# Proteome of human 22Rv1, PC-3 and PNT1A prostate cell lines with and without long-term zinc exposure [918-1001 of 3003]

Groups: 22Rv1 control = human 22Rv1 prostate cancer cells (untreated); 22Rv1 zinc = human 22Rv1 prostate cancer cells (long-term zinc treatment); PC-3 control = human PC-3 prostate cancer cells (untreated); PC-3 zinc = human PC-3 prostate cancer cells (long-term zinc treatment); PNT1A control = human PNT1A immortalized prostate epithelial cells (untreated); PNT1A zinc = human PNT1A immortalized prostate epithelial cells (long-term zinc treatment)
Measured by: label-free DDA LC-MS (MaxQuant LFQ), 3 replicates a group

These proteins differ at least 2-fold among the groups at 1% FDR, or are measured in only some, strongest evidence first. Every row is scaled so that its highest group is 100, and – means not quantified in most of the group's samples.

Gene	Protein id	Protein name	22Rv1 control	22Rv1 zinc	PC-3 control	PC-3 zinc	PNT1A control	PNT1A zinc
AURKB	Q96GD4	Aurora kinase B	12	20	–	–	64	100
HLA-C	P10321	HLA class I histocompatibility antigen, C alpha chain	–	–	19	52	100	61
MYBBP1A	Q9BQG0	Myb-binding protein 1A	66	77	62	100	29	34
COPS7A	Q9UBW8	COP9 signalosome complex subunit 7a	96	100	92	88	42	26
IRF2BP2	Q7Z5L9	Interferon regulatory factor 2-binding protein 2	100	79	20	57	33	50
KIF23	Q02241	Kinesin-like protein KIF23	13	64	9	16	100	78
PDP1	Q9P0J1	[Pyruvate dehydrogenase [acetyl-transferring]]-phosphatase 1, mitochondrial	15	28	100	100	59	66
MAP4K4	O95819	Mitogen-activated protein kinase kinase kinase kinase 4	29	29	86	26	100	66
FIBP	O43427	Acidic fibroblast growth factor intracellular-binding protein	90	100	44	24	56	48
PDE12	Q6L8Q7	2',5'-phosphodiesterase 12	100	100	63	51	30	39
MACROH2A1	O75367	Core histone macro-H2A.1	100	97	33	43	77	88
BDH2	Q9BUT1	Dehydrogenase/reductase SDR family member 6	100	69	23	18	44	24
PSME1	Q06323	Proteasome activator complex subunit 1	38	35	47	37	100	95
SLC39A14	Q15043	Metal cation symporter ZIP14	24	76	27	20	100	40
DCP1A	Q9NPI6	mRNA-decapping enzyme 1A	100	92	45	24	51	45
RTF2	Q9BY42	Replication termination factor 2	20	13	26	42	84	100
HARS1	P12081	Histidine--tRNA ligase, cytoplasmic	36	39	32	34	77	100
CYP51A1	Q16850	Lanosterol 14-alpha demethylase	100	63	32	37	21	26
FHOD1	Q9Y613	FH1/FH2 domain-containing protein 1	11	14	100	72	33	53
SEPTIN5	Q99719	Septin-5	100	99	54	21	43	85
CHID1	Q9BWS9	Chitinase domain-containing protein 1	63	100	68	55	23	32
MIA3	Q5JRA6	Transport and Golgi organization protein 1 homolog	100	77	46	71	30	41
REEP6	Q96HR9	Receptor expression-enhancing protein 6	19	31	64	100	–	28
RAP2B	P61225	Ras-related protein Rap-2b	28	35	100	71	38	38
PRDX2	P32119	Peroxiredoxin-2	100	95	43	36	52	33
ECI1	P42126	Enoyl-CoA delta isomerase 1, mitochondrial	81	100	22	37	57	55
IFITM3/IFITM1/IFITM2	Q01628	Interferon-induced transmembrane protein 3	19	12	–	–	100	53
POR	P16435	NADPH--cytochrome P450 reductase	61	100	22	23	52	62
DST	Q03001	Dystonin	9	–	21	20	81	100
SIRT3	Q9NTG7	NAD-dependent protein deacetylase sirtuin-3, mitochondrial	89	100	88	74	27	59
TLN1	Q9Y490	Talin-1	40	40	100	67	96	93
LPCAT4	Q643R3	Lysophospholipid acyltransferase LPCAT4	–	–	100	26	22	28
TIMM13	Q9Y5L4	Mitochondrial import inner membrane translocase subunit Tim13	46	54	83	100	24	24
GPX1	P07203	Glutathione peroxidase 1	76	13	88	100	28	20
OTULIN	Q96BN8	Ubiquitin thioesterase otulin	24	21	24	31	100	47
SYNJ2	O15056	Synaptojanin-2	10	22	100	18	28	48
CTSZ	Q9UBR2	Cathepsin Z	25	33	55	60	49	100
TIMM50	Q3ZCQ8	Mitochondrial import inner membrane translocase subunit TIM50	27	40	67	46	74	100
ARF4	P18085	ADP-ribosylation factor 4	34	39	77	100	32	31
PARK7	Q99497	Parkinson disease protein 7	100	99	74	58	41	40
FAM107B	Q9H098	Protein FAM107B	13	15	54	100	12	17
RNPEP	Q9H4A4	Aminopeptidase B	84	100	40	37	51	61
RBM3	P98179	RNA-binding protein 3	54	37	53	24	100	63
HELLS	Q9NRZ9	Lymphoid-specific helicase	9	21	–	5	66	100
S100A14	Q9HCY8	Protein S100-A14	11	–	–	100	–	–
METTL13	Q8N6R0	eEF1A lysine and N-terminal methyltransferase	43	39	100	56	28	33
PPT1	P50897	Palmitoyl-protein thioesterase 1	43	77	28	64	84	100
VASP	P50552	Vasodilator-stimulated phosphoprotein	33	32	100	89	70	60
KPNA2	P52292	Importin subunit alpha-1	15	17	42	28	59	100
ARVCF	O00192	Splicing regulator ARVCF	100	73	–	11	–	–
ESRP1	Q6NXG1	Epithelial splicing regulatory protein 1	67	84	41	100	31	37
FRYL	O94915	Protein furry homolog-like	26	19	39	37	100	38
KAT7	O95251	Histone acetyltransferase KAT7	70	81	28	23	98	100
ZNRD2	O60232	Protein ZNRD2	28	31	100	90	38	35
FDPS	P14324	Farnesyl pyrophosphate synthase	100	83	29	33	39	51
MAP3K20	Q9NYL2	Mitogen-activated protein kinase kinase kinase 20	11	16	10	20	87	100
PEX6	Q13608	Peroxisomal ATPase PEX6	71	100	46	25	17	31
CLIC4	Q9Y696	Chloride intracellular channel protein 4	28	42	100	58	83	56
MYL6	P60660	Myosin light polypeptide 6	30	31	44	59	93	100
NKRF	O15226	NF-kappa-B-repressing factor	60	59	84	100	27	35
MEAK7	Q6P9B6	MTOR-associated protein MEAK7	21	38	81	100	84	64
CARM1	Q86X55	Histone-arginine methyltransferase CARM1	40	46	100	63	30	41
ARFGAP1	Q8N6T3	ADP-ribosylation factor GTPase-activating protein 1	16	26	94	100	86	85
POLR1A	O95602	DNA-directed RNA polymerase I subunit RPA1	90	100	66	69	19	43
DIAPH1	O60610	Protein diaphanous homolog 1	37	39	39	38	84	100
LYPLAL1	Q5VWZ2	Lysophospholipase-like protein 1	80	70	66	100	22	37
NCOR2	Q9Y618	Nuclear receptor corepressor 2	31	17	100	65	66	68
PTRH2	Q9Y3E5	Peptidyl-tRNA hydrolase 2, mitochondrial	30	30	100	67	48	49
EMC2	Q15006	ER membrane protein complex subunit 2	33	44	96	100	45	47
KIF4A	O95239	Chromosome-associated kinesin KIF4A	31	24	20	33	100	82
BAG2	O95816	BAG family molecular chaperone regulator 2	29	28	100	68	97	72
ARID2	Q68CP9	AT-rich interactive domain-containing protein 2	100	78	14	18	42	25
PPP1R18	Q6NYC8	Phostensin	–	11	100	38	34	43
SRPRB	Q9Y5M8	Signal recognition particle receptor subunit beta	46	73	72	100	31	31
MYDGF	Q969H8	Myeloid-derived growth factor	33	49	83	100	29	34
MAP2K7	O14733	Dual specificity mitogen-activated protein kinase kinase 7	100	83	62	81	24	15
AVL9	Q8NBF6	Late secretory pathway protein AVL9 homolog	76	100	33	33	19	29
TRNT1	Q96Q11	CCA tRNA nucleotidyltransferase 1, mitochondrial	100	61	58	54	29	32
PPIB	P23284	Peptidyl-prolyl cis-trans isomerase B	100	87	53	37	34	35
RAB5C	P51148	Ras-related protein Rab-5C	76	100	33	36	65	68
D2HGDH	Q8N465	D-2-hydroxyglutarate dehydrogenase, mitochondrial	65	56	39	19	57	100
SRP68	Q9UHB9	Signal recognition particle subunit SRP68	47	34	100	58	57	50
HINT1	P49773	Adenosine 5'-monophosphoramidase HINT1	33	50	32	39	100	87
ABCC1	P33527	Multidrug resistance-associated protein 1	20	30	42	32	76	100